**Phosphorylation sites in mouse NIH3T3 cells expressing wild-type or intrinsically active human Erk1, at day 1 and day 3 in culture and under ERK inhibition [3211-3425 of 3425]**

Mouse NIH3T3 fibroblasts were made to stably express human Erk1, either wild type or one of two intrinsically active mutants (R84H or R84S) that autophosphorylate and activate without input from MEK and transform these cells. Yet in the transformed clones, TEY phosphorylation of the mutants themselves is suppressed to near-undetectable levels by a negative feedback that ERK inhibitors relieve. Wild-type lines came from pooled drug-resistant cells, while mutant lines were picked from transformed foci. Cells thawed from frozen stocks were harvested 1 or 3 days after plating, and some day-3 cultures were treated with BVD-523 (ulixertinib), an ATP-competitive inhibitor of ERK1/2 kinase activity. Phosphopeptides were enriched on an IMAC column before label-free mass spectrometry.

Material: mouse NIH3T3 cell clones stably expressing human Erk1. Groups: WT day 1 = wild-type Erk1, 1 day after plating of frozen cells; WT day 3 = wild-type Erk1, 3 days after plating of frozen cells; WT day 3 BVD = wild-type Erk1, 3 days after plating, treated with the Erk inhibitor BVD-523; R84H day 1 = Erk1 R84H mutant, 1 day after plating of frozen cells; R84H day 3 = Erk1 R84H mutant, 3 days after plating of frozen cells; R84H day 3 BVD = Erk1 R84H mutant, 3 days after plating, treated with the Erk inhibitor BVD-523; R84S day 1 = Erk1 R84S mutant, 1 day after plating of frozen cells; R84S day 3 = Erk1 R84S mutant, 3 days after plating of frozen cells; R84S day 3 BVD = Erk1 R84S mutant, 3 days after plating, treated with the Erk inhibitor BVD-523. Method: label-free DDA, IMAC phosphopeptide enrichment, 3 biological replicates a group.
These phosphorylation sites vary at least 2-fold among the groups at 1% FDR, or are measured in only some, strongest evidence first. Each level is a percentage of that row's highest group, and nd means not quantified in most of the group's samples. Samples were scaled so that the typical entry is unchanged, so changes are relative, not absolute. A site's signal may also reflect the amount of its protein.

gene	site	protein id	name	WT day 1	WT day 3	WT day 3 BVD	R84H day 1	R84H day 3	R84H day 3 BVD	R84S day 1	R84S day 3	R84S day 3 BVD
Atrip	S224	Q8BMG1	ATR-interacting protein	100	nd	48	84	nd	57	93	nd	77
Dnttip2	S255	Q8R2M2	Deoxynucleotidyltransferase terminal-interacting protein 2	nd	100	nd	nd	nd	nd	39	79	nd
Pagr1a	T137 and/or S142 and/or S147	Q99L02	PAXIP1-associated glutamate-rich protein 1A	58	62	nd	41	66	85	42	69	100
Zrsr2-ps1	S50	Q64707	U2 small nuclear ribonucleoprotein auxiliary factor 35 kDa subunit-related protein 2-like	66	81	100	nd	44	50	nd	58	53
Parg	S311	O88622	Poly(ADP-ribose) glycohydrolase	nd	53	100	nd	80	71	53	51	nd
Ccdc186	S759	Q8C9S4	Coiled-coil domain-containing protein 186	82	76	nd	nd	nd	98	58	91	100
Mier1	S165	Q5UAK0	Mesoderm induction early response protein 1	nd	37	nd	nd	100	53	nd	36	66
Dip2b	S99	Q3UH60	Disco-interacting protein 2 homolog B	60	nd	nd	100	nd	nd	nd	nd	nd
Med1	S1484	Q925J9	Mediator of RNA polymerase II transcription subunit 1	47	57	65	nd	100	64	41	43	89
Trip10	S299	Q8CJ53	Cdc42-interacting protein 4	nd	63	82	100	nd	nd	nd	nd	50
Tra2b	S83	P62996	Transformer-2 protein homolog beta	56	nd	32	100	nd	nd	82	nd	50
Hjurp	S602	Q6PG16	Holliday junction recognition protein	100	nd	nd	88	nd	nd	60	nd	nd
Riok3	S125 and/or S127 and/or S128	Q9DBU3	Serine/threonine-protein kinase RIO3	nd	nd	nd	nd	100	nd	nd	nd	47
Col16a1	T258	Q8BLX7	Collagen alpha-1(XVI) chain	37	nd	53	69	70	nd	nd	nd	100
Dlgap5	S680	Q8K4R9	Disks large-associated protein 5	100	43	nd	nd	46	nd	nd	nd	nd
Dhx8	S250 and/or S252	A2A4P0	ATP-dependent RNA helicase DHX8	46	66	nd	65	nd	100	62	57	98
Tnks1bp1	S300	P58871	182 kDa tankyrase-1-binding protein	nd	53	nd	nd	nd	nd	100	nd	nd
Q6PIU9	S66	Q6PIU9	Uncharacterized protein FLJ45252 homolog	nd	50	100	nd	nd	45	45	nd	46
Trpm7	S1300	Q923J1	Transient receptor potential cation channel subfamily M member 7	93	81	52	nd	nd	nd	100	nd	nd
Srrm2	S1994	Q8BTI8	Serine/arginine repetitive matrix protein 2	43	75	nd	54	100	82	nd	65	94
Clk1	S137	P22518	Dual specificity protein kinase CLK1	60	60	nd	100	88	nd	88	61	nd
Zmym3	S265	Q9JLM4	Zinc finger MYM-type protein 3	nd	nd	nd	nd	98	100	nd	nd	70
Psip1	T115	Q99JF8	PC4 and SFRS1-interacting protein	44	34	nd	43	88	100	nd	nd	61
Prune2	S878	Q52KR3	Protein prune homolog 2	nd	100	nd	54	nd	nd	nd	nd	nd
Camsap1	S1135	A2AHC3	Calmodulin-regulated spectrin-associated protein 1	nd	nd	100	nd	nd	94	nd	nd	79
Zc3h18	S609	Q0P678	Zinc finger CCCH domain-containing protein 18	nd	nd	60	nd	98	85	nd	nd	100
Ccnd1	T286	P25322	G1/S-specific cyclin-D1	68	nd	77	79	89	66	86	59	100
Eef1akmt1	S2 and/or S4	Q9CY45	EEF1A lysine methyltransferase 1	nd	nd	100	nd	73	55	nd	36	78
Mepce	S192	Q8K3A9	7SK snRNA methylphosphate capping enzyme	100	63	48	83	nd	nd	90	72	nd
Tnks1bp1	S298	P58871	182 kDa tankyrase-1-binding protein	nd	nd	nd	100	60	79	nd	80	nd
Map1s	S730	Q8C052	Microtubule-associated protein 1S	nd	nd	nd	nd	100	98	nd	72	43
Srrm2	S886	Q8BTI8	Serine/arginine repetitive matrix protein 2	49	58	nd	39	nd	100	nd	65	nd
Ddx55	S594	Q6ZPL9	ATP-dependent RNA helicase DDX55	nd	71	nd	nd	nd	59	nd	100	47
Hnrnpc	S246	Q9Z204	Heterogeneous nuclear ribonucleoproteins C1/C2	73	59	nd	65	100	100	79	nd	69
Ndrg1	S2	Q62433	Protein NDRG1	nd	nd	63	nd	100	78	nd	69	75
Zc3h18	S113	Q0P678	Zinc finger CCCH domain-containing protein 18	nd	71	58	45	100	nd	nd	70	nd
Pitrm1	T501 and/or S503	Q8K411	Presequence protease, mitochondrial	61	72	100	88	86	nd	45	56	nd
Ppig	S252	A2AR02	Peptidyl-prolyl cis-trans isomerase G	77	41	nd	nd	100	42	54	53	49
Rbm14	T572	Q8C2Q3	RNA-binding protein 14	nd	63	56	nd	57	60	nd	nd	100
Ranbp10	S451	Q6VN19	Ran-binding protein 10	52	76	nd	42	nd	100	51	nd	64
Srrm2	S333	Q8BTI8	Serine/arginine repetitive matrix protein 2	nd	68	nd	nd	100	70	62	86	96
Akap12	S234	Q9WTQ5	A-kinase anchor protein 12	49	90	100	nd	nd	nd	nd	nd	nd
Eif3b	S37	Q8JZQ9	Eukaryotic translation initiation factor 3 subunit B	66	84	100	nd	80	94	nd	60	87
Pkn2	S621	Q8BWW9	Serine/threonine-protein kinase N2	67	75	nd	100	nd	nd	78	nd	nd
Suds3	S236	Q8BR65	Sin3 histone deacetylase corepressor complex component SDS3	62	69	76	62	nd	100	61	65	90
Ctps2	S574	P70303	CTP synthase 2	nd	nd	nd	nd	94	59	45	nd	100
Srrm1	S814	Q52KI8	Serine/arginine repetitive matrix protein 1	nd	57	83	nd	58	45	61	49	100
Spout1	S374	Q3UHX9	28S rRNA (uridine-N(3))-methyltransferase	44	76	57	71	65	nd	100	57	nd
Phrf1	S982	A6H619	PHD and RING finger domain-containing protein 1	96	66	80	87	nd	67	100	nd	59
Snx19	S704	Q6P4T1	Sorting nexin-19	nd	nd	79	55	nd	100	nd	nd	69
Fnbp1	S496	Q80TY0	Formin-binding protein 1	nd	100	nd	74	nd	nd	61	67	nd
Dcp2	S246 and/or S247 and/or S249	Q9CYC6	m7GpppN-mRNA hydrolase	nd	71	nd	nd	100	73	50	66	nd
Plekho2	S238	Q8K124	Pleckstrin homology domain-containing family O member 2	65	nd	100	61	64	86	65	79	nd
Kif16b	S838	B1AVY7	Kinesin-like protein KIF16B	nd	99	nd	nd	100	82	nd	66	68
Safb	S247	D3YXK2	Scaffold attachment factor B1	53	69	nd	nd	nd	100	63	nd	68
Cc2d1b	S484	Q8BRN9	Coiled-coil and C2 domain-containing protein 1B	nd	71	85	nd	96	100	62	61	75
Shroom3	S439 and/or S443	Q9QXN0	Protein Shroom3	100	nd	61	nd	nd	nd	70	nd	nd
Stard3nl	S18	Q9DCI3	STARD3 N-terminal-like protein	58	74	nd	nd	100	nd	nd	69	68
Eif4enif1	S77	Q9EST3	Eukaryotic translation initiation factor 4E transporter	65	86	nd	52	87	100	60	71	nd
Sntb2	S88	Q61235	Beta-2-syntrophin	100	83	nd	60	nd	75	nd	nd	54
Trmt10c	T347	Q3UFY8	tRNA methyltransferase 10 homolog C	nd	nd	48	nd	67	56	100	61	66
Lpin2	S243	Q99PI5	Phosphatidate phosphatase LPIN2	78	nd	100	70	nd	68	79	57	65
Dcaf8	S100	Q8N7N5	DDB1- and CUL4-associated factor 8	nd	nd	nd	nd	80	100	57	nd	nd
Srrm2	T1692	Q8BTI8	Serine/arginine repetitive matrix protein 2	nd	100	nd	nd	72	89	nd	nd	76
Cers4	S349 and/or S350	Q9D6J1	Ceramide synthase 4	nd	nd	nd	nd	100	58	nd	63	47
Usp43	S848	Q8BUM9	Ubiquitin carboxyl-terminal hydrolase 43	100	nd	nd	100	nd	nd	nd	nd	61
Cast	S444	P51125	Calpastatin	nd	nd	nd	nd	55	100	nd	nd	75
Syde1	S685	Q9DBZ9	Rho GTPase-activating protein SYDE1	nd	47	nd	nd	nd	54	100	nd	56
Nova1	S154	Q9JKN6	RNA-binding protein Nova-1	77	100	69	nd	nd	74	61	nd	59
Uprt	S23	B1AVZ0	Uracil phosphoribosyltransferase homolog	100	nd	nd	nd	nd	nd	nd	58	nd
Irs2	T517	P81122	Insulin receptor substrate 2	56	65	76	nd	73	92	46	77	100
Fmn1	S1228 and/or Y1242 and/or Y1243	Q05860	Formin-1	80	77	nd	100	nd	58	nd	nd	nd
Pus7	S40	Q91VU7	Pseudouridylate synthase 7 homolog	77	nd	nd	nd	79	79	nd	64	100
Khdc4	S570	Q3TCX3	KH homology domain-containing protein 4	100	79	nd	88	nd	nd	86	nd	60
Tom1	T211	O88746	Target of Myb1 membrane trafficking protein	nd	nd	nd	nd	56	100	nd	nd	62
Ncor1	S2198	Q60974	Nuclear receptor corepressor 1	nd	nd	nd	nd	nd	100	nd	nd	68
Mki67	S213	E9PVX6	Proliferation marker protein Ki-67	91	57	nd	nd	76	nd	nd	nd	100
Kdm1a	S127	Q6ZQ88	Lysine-specific histone demethylase 1A	nd	49	nd	nd	100	78	63	50	67
Kdm2b	S948 and/or S952	Q6P1G2	Lysine-specific demethylase 2B	70	77	100	nd	nd	90	61	85	73
Usp43	S844	Q8BUM9	Ubiquitin carboxyl-terminal hydrolase 43	100	nd	nd	100	nd	nd	nd	nd	61
Cep43	S160	Q66JX5	Centrosomal protein 43	66	66	nd	60	82	82	nd	nd	100
Sh3pxd2a	S993	O89032	SH3 and PX domain-containing protein 2A	nd	63	nd	100	nd	nd	nd	nd	nd
Plcd3	S492	Q8K2J0	1-phosphatidylinositol 4,5-bisphosphate phosphodiesterase delta-3	nd	nd	nd	nd	nd	nd	nd	100	78
Hp1bp3	S74	Q3TEA8	Heterochromatin protein 1-binding protein 3	100	68	nd	nd	nd	66	62	nd	48
Tp53bp1	S268	P70399	TP53-binding protein 1	73	nd	100	82	nd	83	57	71	84
Znf385a	S153	Q8VD12	Zinc finger protein 385A	nd	100	82	47	63	62	nd	47	80
Irf2bp2	S71	E9Q1P8	Interferon regulatory factor 2-binding protein 2	56	76	nd	84	74	nd	65	100	nd
Sart3	S10	Q9JLI8	Spliceosome associated factor 3, U4/U6 recycling protein	nd	55	99	79	nd	98	nd	nd	100
Erbin	S854	Q80TH2	Erbin	nd	61	nd	nd	nd	nd	98	100	70
Svil	S632	Q8K4L3	Supervillin	nd	nd	nd	100	70	nd	73	59	63
Rab12	S20	P35283	Ras-related protein Rab-12	100	59	nd	88	nd	nd	84	nd	nd
Sdccag8	T216 and/or S218 and/or T219	Q80UF4	Serologically defined colon cancer antigen 8 homolog	81	nd	nd	nd	nd	nd	100	nd	nd
Eif4ebp2	T37	P70445	Eukaryotic translation initiation factor 4E-binding protein 2	76	100	nd	nd	nd	nd	65	nd	98
Znf638	S128	Q61464	Zinc finger protein 638	100	nd	nd	73	nd	nd	83	nd	nd
Etv6	S194	P97360	Transcription factor ETV6	72	89	nd	100	74	nd	85	nd	nd
Pdlim1	S144	O70400	PDZ and LIM domain protein 1	100	74	nd	61	66	nd	73	nd	73
Cdk17	T202	Q8K0D0	Cyclin-dependent kinase 17	88	nd	nd	71	nd	nd	100	70	nd
Q8C3W1	T276	Q8C3W1	Uncharacterized protein C1orf198 homolog	nd	nd	nd	83	53	100	nd	67	nd
Strn3	S229	Q9ERG2	Striatin-3	100	71	73	97	88	84	97	73	nd
Hmga2	T99	P52927	High mobility group protein HMGI-C	nd	nd	nd	100	70	97	56	nd	79
Rad51ap1	S309	Q8C551	RAD51-associated protein 1	100	nd	nd	72	nd	nd	77	nd	nd
Mon1a	S56	Q6PDG8	Vacuolar fusion protein MON1 homolog A	84	94	nd	67	100	87	74	nd	97
Macf1	S3082	Q9QXZ0	Microtubule-actin cross-linking factor 1, isoforms 1/2/3/4	61	84	100	nd	68	99	nd	61	94
Fam83h	S948	Q148V8	Protein FAM83H	54	nd	100	nd	87	87	58	nd	90
Ube2j1	S266	Q9JJZ4	Ubiquitin-conjugating enzyme E2 J1	nd	97	79	nd	59	71	100	96	nd
Smarca4	T1390	Q3TKT4	SWI/SNF-related matrix-associated actin-dependent regulator of chromatin subfamily A member 4	71	66	nd	95	nd	nd	100	nd	nd
Trim24	S1026	Q64127	Transcription intermediary factor 1-alpha	nd	59	nd	nd	93	77	68	90	100
Cul4b	S149	A2A432	Cullin-4B	86	nd	69	68	74	62	100	73	81
Camsap1	S1069	A2AHC3	Calmodulin-regulated spectrin-associated protein 1	100	78	nd	63	nd	nd	79	71	nd
Tbc1d5	S578	Q80XQ2	TBC1 domain family member 5	100	96	nd	71	61	66	nd	nd	nd
Sostdc1	S127 and/or S128	Q9CQN4	Sclerostin domain-containing protein 1	60	79	100	68	nd	78	nd	nd	70
Med19	S226	Q8C1S0	Mediator of RNA polymerase II transcription subunit 19	65	80	nd	100	nd	79	68	98	93
Ripor1	S347	Q68FE6	Rho family-interacting cell polarization regulator 1	nd	nd	nd	74	89	nd	80	100	nd
Gtpbp1	S580	O08582	GTP-binding protein 1	100	77	63	nd	65	nd	nd	nd	nd
Mpp1	S243	P70290	55 kDa erythrocyte membrane protein	80	61	nd	100	nd	nd	69	63	nd
Rufy1	S14	Q8BIJ7	RUN and FYVE domain-containing protein 1	nd	nd	nd	nd	100	88	nd	nd	77
Rtn4	S768	Q99P72	Reticulon-4	100	74	65	nd	100	68	nd	85	63
Reps1	S392	O54916	RalBP1-associated Eps domain-containing protein 1	nd	nd	67	nd	76	100	nd	nd	66
Larp4	S592	Q8BWW4	La-related protein 4	100	nd	nd	79	nd	nd	85	nd	nd
Atn1	S79	O35126	Atrophin-1	nd	nd	nd	nd	81	100	nd	67	94
Cstf2t	S579	Q8C7E9	Cleavage stimulation factor subunit 2 tau variant	nd	nd	93	76	100	nd	70	92	nd
Cmya5	S2247 and/or S2249	Q70KF4	Cardiomyopathy-associated protein 5	nd	100	nd	66	nd	nd	66	nd	nd
Sltm	S289	Q8CH25	SAFB-like transcription modulator	68	70	69	nd	83	100	65	nd	74
Ep400	T944	Q8CHI8	E1A-binding protein p400	nd	78	nd	77	100	65	78	93	68
Cdk17	S180	Q8K0D0	Cyclin-dependent kinase 17	nd	100	nd	68	nd	nd	nd	nd	nd
Nudc	T108	O35685	Nuclear migration protein nudC	nd	65	81	100	91	87	nd	79	90
Gng12	S26	Q9DAS9	Guanine nucleotide-binding protein G(I)/G(S)/G(O) subunit gamma-12	nd	nd	57	58	85	100	nd	nd	82
Spen	S188	Q62504	Msx2-interacting protein	92	100	65	nd	nd	93	nd	nd	nd
Tdp1	S132	Q8BJ37	Tyrosyl-DNA phosphodiesterase 1	100	67	nd	nd	nd	99	nd	nd	nd
Fip1l1	S86	Q9D824	Pre-mRNA 3'-end-processing factor FIP1	nd	nd	nd	nd	100	59	nd	nd	86
Arhgef2	T944	Q60875	Rho guanine nucleotide exchange factor 2	nd	nd	70	nd	65	71	nd	nd	100
Mybbp1a	S722	Q7TPV4	Myb-binding protein 1A	nd	nd	nd	nd	nd	100	nd	nd	70
Cobll1	T304	Q3UMF0	Cordon-bleu protein-like 1	nd	98	nd	nd	nd	nd	100	nd	66
Phactr4	S174	Q501J7	Phosphatase and actin regulator 4	nd	nd	nd	100	61	62	77	68	65
Ppp1r12a	S445	Q9DBR7	Protein phosphatase 1 regulatory subunit 12A	nd	97	nd	100	nd	nd	79	64	nd
Trappc12	T313	Q8K2L8	Trafficking protein particle complex subunit 12	61	nd	nd	nd	nd	nd	nd	100	nd
Dnttip2	S37	Q8R2M2	Deoxynucleotidyltransferase terminal-interacting protein 2	59	100	nd	nd	60	70	72	nd	76
Znf462	S1736	B1AWL2	Zinc finger protein 462	nd	nd	nd	nd	88	67	nd	100	65
Srrm2	S1846	Q8BTI8	Serine/arginine repetitive matrix protein 2	nd	68	100	nd	64	81	nd	72	69
Cog3	S525	Q8CI04	Conserved oligomeric Golgi complex subunit 3	nd	nd	100	nd	92	100	nd	nd	76
Cdc42ep3	S134	Q9CQC5	Cdc42 effector protein 3	nd	64	nd	100	nd	nd	73	nd	nd
Tsc22d4	T183	Q9EQN3	TSC22 domain family protein 4	97	87	97	97	nd	71	100	nd	71
Cit	S439	P49025	Citron Rho-interacting kinase	nd	nd	nd	nd	100	95	nd	87	86
Mrm3	S42	Q5ND52	rRNA methyltransferase 3, mitochondrial	100	nd	nd	nd	nd	67	nd	nd	71
Sgcg	S200 and/or S202	P82348	Gamma-sarcoglycan	nd	65	nd	nd	nd	nd	71	100	nd
Ldha	T309	P06151	L-lactate dehydrogenase A chain	nd	nd	nd	nd	nd	82	nd	nd	100
Ptpn23	S1179	Q6PB44	Tyrosine-protein phosphatase non-receptor type 23	nd	93	nd	78	100	nd	70	70	86
Rbl1	S983	Q64701	Retinoblastoma-like protein 1	100	nd	nd	100	nd	nd	88	nd	nd
Pramel1	S188	Q99MW3	Preferentially expressed antigen in melanoma-like protein 1	82	100	nd	nd	nd	nd	nd	nd	nd
Tp53bp1	S1459	P70399	TP53-binding protein 1	nd	nd	nd	nd	nd	100	nd	nd	76
Epb41l2	S665	O70318	Band 4.1-like protein 2	100	70	nd	74	nd	nd	70	72	nd
Ranbp10	Y362	Q6VN19	Ran-binding protein 10	76	nd	81	nd	89	100	69	nd	nd
Tns2	S931	Q8CGB6	Tensin-2	nd	89	68	83	nd	nd	100	90	nd
Igf2bp3	T528	Q9CPN8	Insulin-like growth factor 2 mRNA-binding protein 3	nd	nd	89	75	86	100	nd	76	94
Srrm2	T1074	Q8BTI8	Serine/arginine repetitive matrix protein 2	100	nd	nd	nd	73	nd	91	71	nd
Fhod1	S514	Q6P9Q4	FH1/FH2 domain-containing protein 1	nd	73	nd	nd	85	100	nd	72	78
Vps50	S498	Q8CI71	Syndetin	nd	72	95	nd	75	95	nd	86	100
Map1b	S1391	P14873	Microtubule-associated protein 1B	nd	100	69	nd	nd	81	nd	69	100
Cd80	T287	Q00609	T-lymphocyte activation antigen CD80	100	nd	nd	nd	nd	nd	74	nd	nd
Aspscr1	S193	Q8VBT9	Tether containing UBX domain for GLUT4	91	nd	nd	74	nd	100	nd	81	90
Comt	S260	O88587	Catechol O-methyltransferase	95	nd	89	nd	nd	100	nd	73	nd
Pcbp1	S231	P60335	Poly(rC)-binding protein 1	90	nd	nd	nd	82	nd	100	nd	nd
Ajuba	S129	Q91XC0	LIM domain-containing protein ajuba	nd	74	nd	85	nd	nd	100	92	87
Vim	S438	P20152	Vimentin	nd	nd	73	100	nd	nd	86	nd	nd
Map1b	T905	P14873	Microtubule-associated protein 1B	nd	nd	nd	nd	89	100	nd	nd	nd
Smg6	S873	P61406	Telomerase-binding protein EST1A	100	nd	nd	74	nd	nd	75	nd	nd
Anxa2	Y24	P07356	Annexin A2	nd	nd	nd	93	100	nd	87	91	75
Sppl2a	S507	Q9JJF9	Signal peptide peptidase-like 2A	nd	nd	96	nd	100	75	nd	85	86
Ube3a	S8	O08759	Ubiquitin-protein ligase E3A	nd	nd	87	nd	78	100	nd	81	96
Map1b	S1073	P14873	Microtubule-associated protein 1B	nd	77	100	83	nd	77	nd	nd	nd
Sec62	S150	Q8BU14	Translocation protein SEC62	nd	nd	nd	nd	nd	100	nd	nd	84
Eif5b	S132	Q05D44	Eukaryotic translation initiation factor 5B	77	100	nd	99	nd	nd	88	77	nd
Slc1a4	S507	O35874	Neutral amino acid transporter A	nd	nd	81	100	nd	nd	nd	nd	nd
Nop56	T467	Q9D6Z1	Nucleolar protein 56	nd	100	nd	nd	nd	nd	84	nd	nd
Prrc2c	S853	Q3TLH4	Protein PRRC2C	84	nd	93	100	82	92	86	80	80
Dab2	T671	P98078	Disabled homolog 2	nd	nd	nd	93	100	86	94	nd	94
Tmcc1	S410	Q69ZZ6	Transmembrane and coiled-coil domains protein 1	nd	nd	nd	nd	nd	100	86	nd	nd
Phrf1	S919	A6H619	PHD and RING finger domain-containing protein 1	83	100	nd	80	nd	nd	nd	nd	nd
Pacs1	T502	Q8K212	Phosphofurin acidic cluster sorting protein 1	100	nd	nd	82	nd	nd	80	nd	nd
Reps1	S174	O54916	RalBP1-associated Eps domain-containing protein 1	nd	nd	100	nd	80	nd	nd	nd	nd
Nes	S728	Q6P5H2	Nestin	nd	nd	92	nd	nd	79	98	100	nd
Ncor2	T1350	Q9WU42	Nuclear receptor corepressor 2	nd	nd	nd	nd	84	nd	nd	nd	100
Cdk12	T1365	Q14AX6	Cyclin-dependent kinase 12	nd	nd	nd	85	nd	nd	100	nd	nd
Arpp21	T322	Q9DCB4	cAMP-regulated phosphoprotein 21	100	nd	87	nd	nd	nd	nd	nd	nd
Nelfa	S363	Q8BG30	Negative elongation factor A	nd	nd	83	86	nd	100	96	nd	87
Nav1	S1179	Q8CH77	Neuron navigator 1	nd	100	nd	88	nd	nd	nd	nd	nd
Rrp1b	S705	Q91YK2	Ribosomal RNA processing protein 1 homolog B	100	nd	nd	nd	nd	nd	89	nd	nd
Clcn4	S743	Q61418	H(+)/Cl(-) exchange transporter 4	nd	nd	nd	nd	100	87	nd	93	86
Mcrip1	T23	Q3UGS4	Mapk-regulated corepressor-interacting protein 1	nd	nd	nd	85	nd	100	nd	87	93
Arhgdia	S47	Q99PT1	Rho GDP-dissociation inhibitor 1	100	nd	nd	nd	nd	nd	87	nd	nd
Clspn	S65 and/or S67	Q80YR7	Claspin	nd	nd	nd	nd	nd	90	nd	nd	100
Nf1	S2599	Q04690	Neurofibromin	nd	nd	100	nd	nd	100	nd	nd	88
Aebp2	S21	Q9Z248	Zinc finger protein AEBP2	nd	90	nd	nd	nd	90	nd	nd	100
Atn1	S724 and/or S731 and/or S733	O35126	Atrophin-1	nd	nd	nd	nd	90	100	nd	nd	98
Nfkb2	T425	Q9WTK5	Nuclear factor NF-kappa-B p100 subunit	nd	91	90	89	100	100	nd	nd	100
Kmt2a	S2542	P55200	Histone-lysine N-methyltransferase 2A	nd	94	nd	100	89	91	98	nd	nd
Daxx	T523	O35613	Death domain-associated protein 6	92	nd	100	nd	90	nd	nd	nd	93
Slc2a1	T478	P17809	Solute carrier family 2, facilitated glucose transporter member 1	93	nd	nd	nd	100	nd	nd	nd	nd
Arhgef2	S151	Q60875	Rho guanine nucleotide exchange factor 2	nd	93	nd	nd	nd	nd	nd	nd	100
Brip1	S1103	Q5SXJ3	Fanconi anemia group J protein homolog	nd	nd	nd	nd	nd	96	nd	nd	100
Oxr1	S202	Q4KMM3	Oxidation resistance protein 1	100	97	nd	nd	nd	nd	nd	nd	nd
Rgs8	S165	Q8BXT1	Regulator of G-protein signaling 8	nd	nd	nd	nd	95	100	nd	nd	94
Synpo	S258	Q8CC35	Synaptopodin	nd	nd	nd	nd	nd	100	97	nd	nd
Mtmr1	S657	Q9Z2C4	Phosphatidylinositol-3-phosphate phosphatase MTMR1	nd	nd	nd	nd	nd	100	nd	nd	100
Tuba1a	T334	P68369	Tubulin alpha-1A chain	nd	nd	nd	nd	nd	nd	nd	nd	100
Knop1	S57	Q9Z2Q2	Lysine-rich nucleolar protein 1	100	nd	nd	nd	nd	nd	nd	nd	nd
Pi4kb	T263	Q8BKC8	Phosphatidylinositol 4-kinase beta	nd	nd	nd	100	nd	nd	nd	nd	nd
Ppp1r13l	S485	Q5I1X5	RelA-associated inhibitor	nd	nd	nd	nd	nd	nd	nd	nd	100
Ptpn21	S658	Q62136	Tyrosine-protein phosphatase non-receptor type 21	100	nd	nd	nd	nd	nd	nd	nd	nd
Dync1li1	T512	Q8R1Q8	Cytoplasmic dynein 1 light intermediate chain 1	nd	100	nd	nd	nd	nd	nd	nd	nd
Rai14	T297	Q9EP71	Ankycorbin	100	nd	nd	nd	nd	nd	nd	nd	nd
Nup85	S90	Q8R480	Nuclear pore complex protein Nup85	nd	nd	nd	nd	nd	nd	nd	nd	100
Eif4ebp1	S6	Q60876	Eukaryotic translation initiation factor 4E-binding protein 1	nd	100	nd	nd	nd	nd	nd	nd	nd
Camlg	T16	P49070	Guided entry of tail-anchored proteins factor CAMLG	100	nd	nd	nd	nd	nd	nd	nd	nd
Vim	T426	P20152	Vimentin	nd	nd	nd	nd	nd	nd	nd	nd	100